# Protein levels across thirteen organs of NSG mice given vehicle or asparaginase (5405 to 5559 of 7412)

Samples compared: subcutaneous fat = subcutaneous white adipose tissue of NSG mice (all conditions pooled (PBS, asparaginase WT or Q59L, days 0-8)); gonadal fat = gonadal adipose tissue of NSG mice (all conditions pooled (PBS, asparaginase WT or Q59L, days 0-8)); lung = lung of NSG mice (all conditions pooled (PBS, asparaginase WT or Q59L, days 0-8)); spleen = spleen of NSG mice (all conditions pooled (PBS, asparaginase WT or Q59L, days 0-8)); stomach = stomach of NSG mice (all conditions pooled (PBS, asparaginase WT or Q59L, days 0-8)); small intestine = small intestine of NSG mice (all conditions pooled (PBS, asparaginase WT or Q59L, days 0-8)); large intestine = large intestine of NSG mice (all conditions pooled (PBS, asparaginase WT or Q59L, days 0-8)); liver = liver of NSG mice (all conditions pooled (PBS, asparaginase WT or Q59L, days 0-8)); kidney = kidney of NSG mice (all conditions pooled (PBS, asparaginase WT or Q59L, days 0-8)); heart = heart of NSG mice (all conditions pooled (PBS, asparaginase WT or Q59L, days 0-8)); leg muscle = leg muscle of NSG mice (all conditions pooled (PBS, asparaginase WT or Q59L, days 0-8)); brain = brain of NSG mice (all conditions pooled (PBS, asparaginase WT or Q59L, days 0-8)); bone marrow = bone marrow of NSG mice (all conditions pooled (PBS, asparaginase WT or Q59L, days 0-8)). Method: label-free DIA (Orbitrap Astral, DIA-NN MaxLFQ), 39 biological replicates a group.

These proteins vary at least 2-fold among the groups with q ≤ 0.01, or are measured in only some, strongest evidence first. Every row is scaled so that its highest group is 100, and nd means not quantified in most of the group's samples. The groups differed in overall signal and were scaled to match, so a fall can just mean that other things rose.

| Gene | Protein name | subcutaneous fat | gonadal fat | lung | spleen | stomach | small intestine | large intestine | liver | kidney | heart | leg muscle | brain | bone marrow |
| --- | --- | --- | --- | --- | --- | --- | --- | --- | --- | --- | --- | --- | --- | --- |
| Edc3 | Enhancer of mRNA-decapping protein 3 | 44 | 47 | 70 | 97 | 49 | 55 | 53 | 42 | 47 | 37 | nd | 64 | 100 |
| Cdnf | Cerebral dopamine neurotrophic factor | nd | nd | nd | nd | nd | nd | nd | nd | nd | 37 | 100 | nd | nd |
| Pnn | Pinin | 37 | 41 | 60 | 63 | 65 | 100 | 74 | 73 | 66 | 38 | 50 | 60 | 62 |
| Ubr2 | E3 ubiquitin-protein ligase UBR2 | 43 | 39 | 74 | 100 | 66 | 51 | 55 | 37 | 39 | nd | nd | 59 | 96 |
| Xrn2 | 5'-3' exoribonuclease 2 | 62 | 63 | 95 | 89 | 70 | 100 | 96 | 67 | 62 | 37 | nd | 50 | 99 |
| Nr3c1 | Glucocorticoid receptor | 82 | 71 | 100 | 83 | 57 | 42 | 66 | 63 | 37 | nd | nd | 45 | 69 |
| Nemf | Ribosome quality control complex subunit NEMF | 44 | 60 | 58 | 84 | 74 | 100 | 56 | 58 | 50 | 37 | 40 | 55 | 90 |
| Setd1a | Histone-lysine N-methyltransferase SETD1A | 42 | 46 | 55 | 89 | 43 | 100 | 46 | 37 | 42 | nd | nd | 40 | 94 |
| Rps6ka4 | Ribosomal protein S6 kinase alpha-4 | 56 | 43 | 93 | 100 | 53 | 63 | 37 | nd | 41 | nd | nd | 48 | 65 |
| Tamm41 | Phosphatidate cytidylyltransferase, mitochondrial | 43 | 37 | 60 | 43 | 64 | 52 | 61 | nd | 63 | 55 | nd | 100 | 41 |
| Oas2 | 2'-5'-oligoadenylate synthase 2 | nd | nd | 37 | nd | 43 | 100 | 52 | nd | nd | nd | nd | nd | nd |
| Prkra | Interferon-inducible double-stranded RNA-dependent protein kinase activator A | 72 | 77 | 51 | 100 | 58 | 91 | 79 | 49 | 42 | 37 | nd | 98 | 82 |
| Htatsf1 | 17S U2 SnRNP complex component HTATSF1 | 58 | 61 | 40 | 37 | 46 | 100 | 53 | 64 | 64 | 71 | 95 | 50 | 47 |
| Tmx1 | Thioredoxin-related transmembrane protein 1 | 48 | 55 | 100 | 100 | 87 | 95 | 87 | 46 | 43 | 37 | 42 | 56 | 93 |
| Saal1 | Protein SAAL1 | nd | nd | 65 | 96 | 50 | nd | 42 | nd | nd | nd | nd | 37 | 100 |
| Wdr36 | WD repeat domain 36 | 59 | 72 | 73 | 94 | 78 | 100 | 57 | 85 | 78 | nd | nd | 37 | 91 |
| Mvk | Mevalonate kinase | 92 | 89 | 52 | 37 | 94 | nd | 61 | 100 | nd | 41 | 52 | 60 | 37 |
| Psmg4 | Proteasome assembly chaperone 4 | 48 | 45 | 49 | 74 | 60 | 53 | 54 | nd | nd | nd | nd | 37 | 100 |
| Rbbp5 | Retinoblastoma-binding protein 5 | 49 | 40 | 37 | 73 | 58 | 100 | 60 | 67 | 48 | 85 | nd | 46 | 86 |
| Tpp2 | Tripeptidyl-peptidase 2 | 48 | 54 | 56 | 68 | 73 | 70 | 54 | 79 | 37 | 85 | 79 | 100 | 70 |
| Zc3h14 | Zinc finger CCCH domain-containing protein 14 | 67 | 52 | 53 | 50 | 66 | 84 | 83 | 100 | 92 | 55 | nd | 54 | 37 |
| Alyref | THO complex subunit 4 | 55 | 59 | 88 | 48 | 61 | 50 | 100 | 65 | 79 | 45 | 37 | 76 | 40 |
| Sh3pxd2a | SH3 and PX domain-containing protein 2A | 98 | 100 | 70 | 56 | 38 | nd | 37 | 45 | nd | nd | nd | 67 | nd |
| Lrrc47 | Leucine-rich repeat-containing protein 47 | 60 | 64 | 60 | 83 | 58 | 72 | 67 | 43 | 54 | 37 | 62 | 81 | 100 |
| Commd7 | COMM domain-containing protein 7 | 87 | 88 | 63 | 79 | 67 | 41 | 62 | 95 | 100 | 37 | 39 | 76 | 72 |
| Erc1 | ELKS/Rab6-interacting/CAST family member 1 | 69 | 67 | 58 | 43 | 51 | 55 | 56 | 92 | 100 | 78 | 64 | 97 | 37 |
| Sptlc2 | Serine palmitoyltransferase 2 | 38 | 41 | 75 | 42 | 93 | 100 | 66 | nd | 52 | nd | nd | 54 | 54 |
| Ctif | CBP80/20-dependent translation initiation factor | 61 | 52 | 39 | 44 | 53 | 43 | 39 | 60 | 38 | nd | nd | 100 | 38 |
| Ubr7 | Putative E3 ubiquitin-protein ligase UBR7 | 52 | 35 | nd | 90 | 56 | 73 | 76 | nd | 65 | nd | nd | 52 | 100 |
| Nfkb1 | Nuclear factor NF-kappa-B p105 subunit | 53 | 49 | 100 | 74 | 56 | 74 | 54 | 38 | 43 | 58 | nd | 51 | 67 |
| Farp2 | FERM, ARHGEF and pleckstrin domain-containing protein 2 | nd | 38 | 39 | 50 | 76 | 72 | 95 | 100 | 69 | nd | nd | 37 | nd |
| Kif1b | Kinesin-like protein KIF1B | 68 | 74 | 76 | 45 | 65 | 54 | 48 | 62 | 38 | 75 | 100 | 57 | 48 |
| Syne2 | Nesprin-2 | 61 | 64 | 100 | 66 | 73 | 72 | 74 | 42 | 84 | 76 | nd | 38 | 56 |
| Psmc6 | 26S proteasome regulatory subunit 10B | 72 | 85 | 87 | 84 | 67 | 38 | 68 | 82 | 65 | 89 | 100 | 83 | 88 |
| Bcl7c | B-cell CLL/lymphoma 7 protein family member C | 56 | 50 | 59 | 69 | 61 | 100 | 76 | 39 | 53 | 42 | nd | 38 | 56 |
| Abca1 | Phospholipid-transporting ATPase ABCA1 | 85 | 100 | 98 | 55 | nd | nd | 32 | 76 | nd | nd | nd | 69 | 59 |
| Gmppb | Mannose-1-phosphate guanylyltransferase catalytic subunit beta | 46 | 50 | 53 | 45 | 65 | 49 | 100 | 55 | 38 | 41 | 42 | 48 | 43 |
| Ncapd3 | Condensin-2 complex subunit D3 | nd | nd | nd | 97 | 38 | nd | 30 | nd | nd | nd | nd | nd | 100 |
| Med6 | Mediator of RNA polymerase II transcription subunit 6 | 34 | nd | 45 | 66 | nd | 100 | 48 | nd | nd | nd | nd | 28 | nd |
| Pggt1b | Geranylgeranyl transferase type-1 subunit beta | 59 | 76 | 64 | 100 | 63 | nd | 43 | 52 | 38 | 89 | 88 | 52 | 81 |
| Smarcb1 | SWI/SNF-related matrix-associated actin-dependent regulator of chromatin subfamily B member 1 | 65 | 66 | 76 | 94 | 76 | 97 | 81 | 42 | 54 | 38 | nd | 58 | 100 |
| Ddx18 | ATP-dependent RNA helicase DDX18 | 62 | 57 | 77 | 82 | 74 | 91 | 72 | 76 | 65 | nd | nd | 38 | 100 |
| Ddx47 | Probable ATP-dependent RNA helicase DDX47 | 47 | 49 | 66 | 77 | 64 | 100 | 55 | 61 | 59 | nd | nd | 34 | 91 |
| Ppp4r2 | Serine/threonine-protein phosphatase 4 regulatory subunit 2 | 53 | 51 | 38 | 66 | 48 | 100 | 70 | 60 | 66 | 44 | nd | 41 | 69 |
| Gripap1 | GRIP1-associated protein 1 | 60 | 52 | 40 | 38 | 38 | 51 | 39 | 54 | 66 | 64 | 49 | 100 | 38 |
| Nelfcd | Negative elongation factor D | 69 | 60 | 79 | 100 | 60 | nd | 58 | 74 | 45 | nd | nd | 37 | 89 |
| Tvp23b | Golgi apparatus membrane protein TVP23 homolog B | nd | nd | nd | nd | 79 | nd | 100 | nd | nd | nd | nd | 27 | nd |
| Nudcd1 | NudC domain-containing protein 1 | 52 | 48 | 45 | 67 | 74 | 100 | 91 | 48 | 38 | 48 | 84 | 52 | 63 |
| Trabd | TraB domain-containing protein | 48 | 40 | 59 | 61 | 100 | 88 | 76 | 95 | 69 | 72 | nd | 38 | 60 |
| Nudc | Nuclear migration protein nudC | 49 | 52 | 49 | 53 | 44 | 100 | 56 | 83 | 77 | 71 | 38 | 86 | 58 |
| Trappc11 | Trafficking protein particle complex subunit 11 | 72 | 75 | 89 | 83 | 61 | 100 | 58 | 45 | 58 | 38 | nd | 85 | 79 |
| Ap4m1 | AP-4 complex subunit mu-1 | 41 | 47 | 62 | 100 | 55 | nd | 41 | nd | 38 | nd | nd | 61 | 92 |
| Snx17 | Sorting nexin-17 | 74 | 67 | 77 | 91 | 58 | 69 | 57 | 45 | 100 | 38 | nd | 79 | 88 |
| Adam9 | Disintegrin and metalloproteinase domain-containing protein 9 | 83 | 99 | 100 | 52 | 78 | nd | 76 | nd | nd | 57 | nd | 53 | 37 |
| Smoc1 | SPARC-related modular calcium-binding protein 1 | 82 | 100 | nd | nd | nd | nd | nd | 38 | nd | nd | nd | nd | nd |
| Snrpa | U1 small nuclear ribonucleoprotein A | 73 | 50 | 54 | 85 | 51 | 82 | 81 | 53 | 69 | 38 | 42 | 54 | 100 |
| Ncoa5 | Nuclear receptor coactivator 5 | 51 | 48 | 77 | 77 | 64 | nd | 68 | 54 | 48 | 38 | nd | 98 | 100 |
| Golga5 | Golgin subfamily A member 5 | 56 | 53 | 64 | 52 | 82 | 79 | 100 | 56 | 59 | 38 | 56 | 40 | 51 |
| Commd4 | COMM domain-containing protein 4 | 83 | 83 | 71 | 72 | 55 | 82 | 53 | 100 | 95 | 38 | nd | 70 | 55 |
| Mroh1 | Maestro heat-like repeat-containing protein family member 1 | 45 | 38 | 93 | 98 | 87 | 45 | 44 | 45 | 54 | nd | nd | 43 | 100 |
| Prex1 | Phosphatidylinositol 3,4,5-trisphosphate-dependent Rac exchanger 1 protein | nd | 38 | 49 | 100 | nd | nd | nd | nd | nd | nd | nd | 91 | 88 |
| Apex1 | DNA repair nuclease/redox regulator APEX1 | 71 | 78 | 45 | 54 | 53 | 100 | 84 | 75 | 50 | 38 | 45 | 65 | 68 |
| Bcl10 | B-cell lymphoma/leukemia 10 | 63 | 60 | 61 | 51 | 64 | 69 | 100 | 44 | 81 | 39 | nd | 38 | 59 |
| Pik3ap1 | Phosphoinositide 3-kinase adapter protein 1 | 43 | nd | 34 | 58 | nd | nd | nd | 100 | nd | nd | nd | nd | 46 |
| Hivep2 | Transcription factor HIVEP2 | 91 | 74 | 70 | nd | nd | nd | nd | 66 | 100 | nd | nd | 38 | nd |
| Oga | Protein O-GlcNAcase | 38 | 38 | 46 | 50 | 40 | 61 | 41 | 48 | 57 | 45 | nd | 100 | 49 |
| Polr2m | DNA-directed RNA polymerase II subunit GRINL1A | 59 | 52 | 39 | 52 | 38 | nd | 50 | 60 | 71 | 59 | 100 | 63 | 47 |
| Nomo1 | BOS complex subunit NOMO1 | 89 | 100 | 51 | 51 | 67 | 73 | 55 | 81 | 82 | 38 | 47 | 62 | 63 |
| Pop1 | Processing of 1, ribonuclease P/MRP family, (S. cerevisiae) | 41 | 48 | 55 | 87 | 50 | nd | 65 | 55 | 51 | 51 | nd | 37 | 100 |
| Galc | Galactocerebrosidase | 61 | 58 | 38 | 51 | 48 | nd | 44 | 46 | 100 | 42 | nd | 62 | 60 |
| Strbp | Spermatid perinuclear RNA-binding protein | nd | nd | 38 | 82 | 60 | 95 | 77 | 61 | 86 | nd | nd | 100 | 84 |
| Cep85 | Centrosomal protein of 85 kDa | nd | nd | nd | 39 | nd | nd | nd | nd | nd | 100 | nd | nd | 38 |
| Lclat1 | Lysocardiolipin acyltransferase 1 | 56 | 59 | 100 | 58 | 73 | 63 | 88 | 60 | 42 | 88 | 38 | 57 | 42 |
| Yars1 | Tyrosine--tRNA ligase, cytoplasmic | 48 | 47 | 45 | 60 | 62 | 58 | 67 | 51 | 38 | 50 | 100 | 64 | 61 |
| Taf9b | Transcription initiation factor TFIID subunit 9B | 44 | 42 | 66 | 66 | 43 | 100 | 45 | 35 | 44 | nd | nd | 45 | 70 |
| Nelfe | Negative elongation factor E | 48 | 61 | 74 | 60 | 59 | 70 | 79 | 100 | 94 | nd | nd | 38 | 55 |
| Phkg2 | Phosphorylase b kinase gamma catalytic chain, liver/testis isoform | nd | nd | 47 | 57 | 38 | nd | 40 | 100 | nd | nd | nd | 48 | 93 |
| Parg | Poly(ADP-ribose) glycohydrolase | 49 | 58 | 46 | 86 | 72 | 100 | 82 | 53 | 55 | 38 | 56 | 51 | 100 |
| Nudcd2 | NudC domain-containing protein 2 | 73 | 84 | 38 | 77 | 43 | 46 | 55 | 100 | 64 | 68 | nd | 53 | 68 |
| Bclaf1 | Bcl-2-associated transcription factor 1 | 54 | 52 | 61 | 66 | 49 | 100 | 96 | 83 | 92 | 41 | 38 | 71 | 57 |
| Lmf2 | Lipase maturation factor 2 | 87 | 92 | 100 | 92 | 54 | nd | 60 | 62 | 53 | 45 | nd | 38 | 69 |
| Nup160 | Nuclear pore complex protein Nup160 | 48 | 44 | 78 | 90 | 62 | 100 | 50 | 38 | 41 | nd | nd | 45 | 100 |
| Tbcel | Tubulin-specific chaperone cofactor E-like protein | 41 | 40 | 72 | 92 | 45 | 38 | 43 | 100 | 76 | 38 | 50 | 52 | 92 |
| Brox | BRO1 domain-containing protein BROX | 39 | 44 | 66 | 100 | 83 | 47 | 79 | 38 | 49 | 43 | 39 | 93 | 65 |
| Sarnp | SAP domain-containing ribonucleoprotein | 61 | 52 | 49 | 61 | 47 | 100 | 70 | 94 | 69 | 63 | 46 | 45 | 38 |
| Rnh1 | Ribonuclease inhibitor | 100 | 90 | 81 | 54 | 80 | 95 | 76 | 77 | 78 | 51 | 92 | 38 | 68 |
| Ctrb1 | Chymotrypsinogen B | nd | 19 | nd | 39 | 41 | 100 | 11 | nd | nd | nd | nd | nd | nd |
| Kif14 | Kinesin-like protein KIF14 | nd | 91 | 81 | 38 | nd | nd | nd | nd | nd | nd | nd | 100 | 44 |
| Mat2a | S-adenosylmethionine synthase isoform type-2 | 77 | 89 | 53 | 53 | 55 | 64 | 100 | 38 | 96 | 65 | 90 | 65 | 63 |
| Vps28 | Vacuolar protein sorting-associated protein 28 homolog | 70 | 68 | 70 | 40 | 67 | 40 | 76 | 42 | 64 | 96 | 83 | 100 | 38 |
| Gaa | Lysosomal alpha-glucosidase | 61 | 49 | 39 | 65 | 43 | 38 | 56 | 100 | 52 | 67 | 79 | 83 | 58 |
| Gmps | GMP synthase [glutamine-hydrolyzing] | 41 | 46 | 54 | 91 | 61 | 57 | 60 | 65 | 48 | 38 | 42 | 100 | 96 |
| Osbp2 | Oxysterol-binding protein 2 | 44 | 34 | nd | 42 | 85 | nd | nd | nd | 46 | 58 | nd | 100 | nd |
| Cdh11 | Cadherin-11 | nd | 48 | 92 | 98 | 53 | 54 | 59 | nd | 42 | nd | nd | 100 | 38 |
| Erbb3 | Receptor tyrosine-protein kinase erbB-3 | nd | nd | 38 | nd | 44 | 100 | 38 | nd | nd | nd | nd | nd | nd |
| Rel | Proto-oncogene c-Rel | 60 | 48 | 39 | 100 | 35 | 40 | 31 | nd | nd | 36 | nd | nd | 65 |
| Ppp4r3a | Serine/threonine-protein phosphatase 4 regulatory subunit 3A | 38 | 41 | 67 | 96 | 68 | 71 | 78 | 61 | 46 | nd | nd | 46 | 100 |
| Ctdp1 | RNA polymerase II subunit A C-terminal domain phosphatase | 56 | 50 | 58 | 100 | 51 | 95 | 71 | 58 | 55 | nd | nd | 38 | 82 |
| Scrib | Protein scribble homolog | 55 | 57 | 75 | 59 | 100 | 72 | 84 | 64 | 57 | 38 | 58 | 49 | 45 |
| Bpnt2 | Golgi-resident adenosine 3',5'-bisphosphate 3'-phosphatase | 46 | 43 | 41 | nd | 72 | 50 | 76 | nd | 41 | nd | 100 | 59 | 38 |
| Mlkl | Mixed lineage kinase domain-like protein | 81 | 86 | 56 | 64 | 57 | 100 | 55 | 38 | nd | nd | nd | nd | 87 |
| Prpf3 | U4/U6 small nuclear ribonucleoprotein Prp3 | 41 | 43 | 59 | 79 | 50 | 100 | 61 | 51 | 46 | 38 | 39 | 44 | 89 |
| RTRAF | RNA transcription, translation and transport factor protein | 61 | 62 | 45 | 38 | 60 | 65 | 100 | 83 | 80 | 70 | 60 | 61 | 42 |
| Ifi207 | Interferon activated gene 207 | 62 | 46 | 37 | 100 | nd | nd | nd | nd | nd | nd | nd | nd | 57 |
| Ammecr1 | Nuclear protein AMMECR1 | nd | nd | nd | 100 | 42 | 96 | 90 | 38 | nd | nd | nd | nd | 87 |
| Cmss1 | Protein CMSS1 | nd | nd | 97 | 62 | 86 | nd | 85 | nd | nd | nd | nd | 38 | 100 |
| Efl1 | Elongation factor-like GTPase 1 | 49 | 47 | 72 | 90 | 94 | 100 | 67 | 66 | 62 | 38 | 58 | 73 | 83 |
| Tbc1d9b | TBC1 domain family member 9B | 90 | 100 | 97 | 82 | 57 | 53 | 43 | 55 | 59 | 38 | nd | 76 | 78 |
| Clcn6 | H(+)/Cl(-) exchange transporter 6 | nd | nd | 29 | nd | nd | nd | 21 | nd | nd | nd | nd | 100 | nd |
| Zfyve19 | Abscission/NoCut checkpoint regulator | 57 | 58 | 41 | 38 | 52 | nd | 55 | 85 | 68 | 74 | 100 | 85 | 42 |
| Wnk1 | Serine/threonine-protein kinase WNK1 | 58 | 63 | 100 | 59 | 42 | 45 | 38 | 51 | 39 | 47 | 51 | 58 | 50 |
| Soat2 | Sterol O-acyltransferase 2 | nd | nd | nd | nd | 34 | 69 | nd | 100 | nd | nd | nd | nd | nd |
| Aaas | Aladin | 56 | 61 | 59 | 84 | 54 | nd | 47 | 52 | 50 | 38 | nd | 55 | 100 |
| Mtrr | Methionine synthase reductase | 44 | 57 | 35 | 43 | 24 | 74 | 40 | 46 | 44 | 48 | 100 | 50 | 44 |
| Ubl7 | Ubiquitin-like protein 7 | 41 | 39 | 38 | 42 | 40 | 100 | 41 | 41 | 51 | nd | nd | 60 | 39 |
| Rlig1 | RNA ligase 1 | nd | nd | nd | 100 | 66 | nd | 38 | nd | nd | nd | nd | 42 | 91 |
| Sart1 | U4/U6.U5 tri-snRNP-associated protein 1 | 44 | 45 | 46 | 50 | 38 | 100 | 54 | 86 | 59 | 81 | 53 | 43 | 44 |
| Txndc15 | Thioredoxin domain-containing protein 15 | 90 | 100 | 45 | 39 | 46 | 70 | 38 | 82 | 48 | 53 | nd | 57 | 41 |
| Mapre1 | Microtubule-associated protein RP/EB family member 1 | 71 | 73 | 100 | 94 | 88 | 45 | 78 | 38 | 61 | 56 | 51 | 93 | 87 |
| 9930111J21Rik1 | RIKEN cDNA 9930111J21 gene 1 | nd | nd | 61 | 83 | nd | 100 | 35 | nd | nd | nd | nd | nd | 80 |
| Crppa | D-ribitol-5-phosphate cytidylyltransferase | 42 | 49 | 30 | 46 | nd | nd | nd | nd | nd | nd | nd | 100 | 55 |
| Trak1 | Trafficking kinesin-binding protein 1 | nd | 34 | 72 | nd | nd | nd | nd | nd | 45 | 100 | nd | 44 | nd |
| Hnrnpa1 | Heterogeneous nuclear ribonucleoprotein A1 | 54 | 46 | 68 | 91 | 44 | 52 | 72 | 52 | 50 | 43 | 39 | 65 | 100 |
| Ddx19a | ATP-dependent RNA helicase DDX19A | 46 | 50 | 53 | 92 | 59 | 49 | 54 | 49 | 39 | 42 | 97 | 55 | 100 |
| Dcaf13 | DDB1- and CUL4-associated factor 13 | 66 | 54 | 64 | 80 | 100 | nd | 100 | 95 | 54 | nd | nd | 31 | nd |
| Sis | Sucrase-isomaltase, intestinal | nd | nd | nd | nd | nd | 100 | 17 | nd | nd | nd | nd | nd | nd |
| Tanc1 | Protein TANC1 | 47 | 41 | 100 | 64 | 58 | 60 | 47 | 53 | 63 | 37 | nd | 84 | 51 |
| Zng1 | Zinc-regulated GTPase metalloprotein activator 1 | 73 | 89 | 39 | 80 | 53 | 45 | 53 | 63 | 63 | 56 | 100 | 55 | 69 |
| Ift74 | Intraflagellar transport protein 74 homolog | 42 | 37 | 46 | nd | 38 | nd | 39 | nd | 100 | nd | nd | 54 | nd |
| Mtif3 | Translation initiation factor IF-3, mitochondrial | nd | nd | nd | nd | 61 | 79 | 70 | 97 | 90 | 100 | nd | 38 | nd |
| Eif1 | Eukaryotic translation initiation factor 1 | 54 | 51 | 39 | 51 | 54 | 53 | 64 | 100 | 70 | 47 | 91 | 43 | 69 |
| Gtf2i | General transcription factor II-I | 46 | 49 | 70 | 89 | 68 | 49 | 68 | 66 | 80 | 39 | 39 | 72 | 100 |
| Rufy1 | RUN and FYVE domain-containing protein 1 | 60 | 57 | 85 | 100 | 83 | 39 | 56 | 73 | 79 | 54 | 61 | 64 | 84 |
| Zc3h15 | Zinc finger CCCH domain-containing protein 15 | 47 | 44 | 39 | 69 | 62 | 96 | 84 | 100 | 65 | 59 | 76 | 49 | 53 |
| Nup214 | Nuclear pore complex protein Nup214 | 61 | 65 | 65 | 87 | 64 | 83 | 71 | 60 | 61 | 39 | 51 | 50 | 100 |
| Keg1 | Glycine N-acyltransferase-like protein Keg1 | nd | nd | nd | nd | nd | nd | nd | 39 | 100 | nd | nd | nd | nd |
| Kpna1 | Importin subunit alpha-5 | 40 | 39 | 54 | 84 | 68 | nd | nd | nd | nd | nd | nd | 58 | 100 |
| Vps33b | Vacuolar protein sorting-associated protein 33B | 51 | 48 | 69 | 79 | 60 | 69 | 55 | 39 | 57 | 47 | nd | 100 | 84 |
| Lrrfip1 | Leucine-rich repeat flightless-interacting protein 1 | 41 | 40 | 92 | 48 | 62 | 86 | 100 | 81 | 55 | 50 | 70 | 39 | 59 |
| Itpa | Inosine triphosphate pyrophosphatase | 64 | 74 | 62 | 76 | 47 | 44 | 57 | 55 | 53 | 57 | 39 | 100 | 71 |
| Smarcc2 | SWI/SNF complex subunit SMARCC2 | 66 | 66 | 86 | 95 | 81 | 98 | 98 | 58 | 76 | 44 | 39 | 71 | 100 |
| Efemp2 | EGF-containing fibulin-like extracellular matrix protein 2 | 36 | 36 | 100 | nd | 57 | nd | 38 | nd | nd | nd | nd | nd | nd |
| Cul1 | Cullin-1 | 39 | 39 | 63 | 94 | 65 | 54 | 56 | 40 | 44 | 53 | 64 | 87 | 100 |
| Prpf31 | U4/U6 small nuclear ribonucleoprotein Prp31 | 49 | 47 | 58 | 87 | 69 | 93 | 65 | 40 | 41 | 45 | 39 | 64 | 100 |
| Nmnat1 | Nicotinamide/nicotinic acid mononucleotide adenylyltransferase 1 | 50 | 51 | nd | 43 | 42 | nd | 39 | 100 | 82 | 69 | nd | nd | 47 |
| Phax | Phosphorylated adapter RNA export protein | 52 | 58 | 55 | 72 | 36 | 95 | 62 | 80 | 96 | 51 | nd | 72 | 100 |
| Slit3 | Slit homolog 3 protein | 100 | 73 | 49 | 30 | 45 | nd | 32 | nd | nd | nd | nd | nd | nd |
| Sfxn2 | Sideroflexin-2 | nd | nd | 39 | 61 | 77 | nd | 62 | 100 | 68 | nd | nd | nd | 44 |
| Exoc6b | Exocyst complex component 6B | 51 | 39 | 86 | 49 | 60 | 45 | 48 | nd | nd | nd | nd | 100 | nd |
| Cttnbp2nl | CTTNBP2 N-terminal-like protein | 56 | 45 | 100 | 81 | 53 | 65 | 71 | 45 | 66 | 52 | nd | 39 | 59 |
| Rgcc | Regulator of cell cycle RGCC | 98 | 100 | 53 | nd | nd | nd | nd | nd | nd | nd | 39 | nd | nd |
| Sgsm3 | Small G protein signaling modulator 3 | nd | nd | 29 | nd | 66 | nd | 100 | nd | nd | nd | nd | 32 | nd |
| Eloc | Elongin-C | 63 | 58 | 39 | 51 | 57 | 61 | 55 | 40 | 44 | 70 | 100 | 51 | 52 |
| B3galt2 | Beta-1,3-galactosyltransferase 2 | 93 | 100 | nd | nd | nd | nd | 48 | nd | nd | nd | nd | 34 | nd |
| Cdk13 | Cyclin-dependent kinase 13 | 50 | 38 | 61 | 67 | 57 | 100 | 61 | 69 | 63 | nd | nd | 42 | 72 |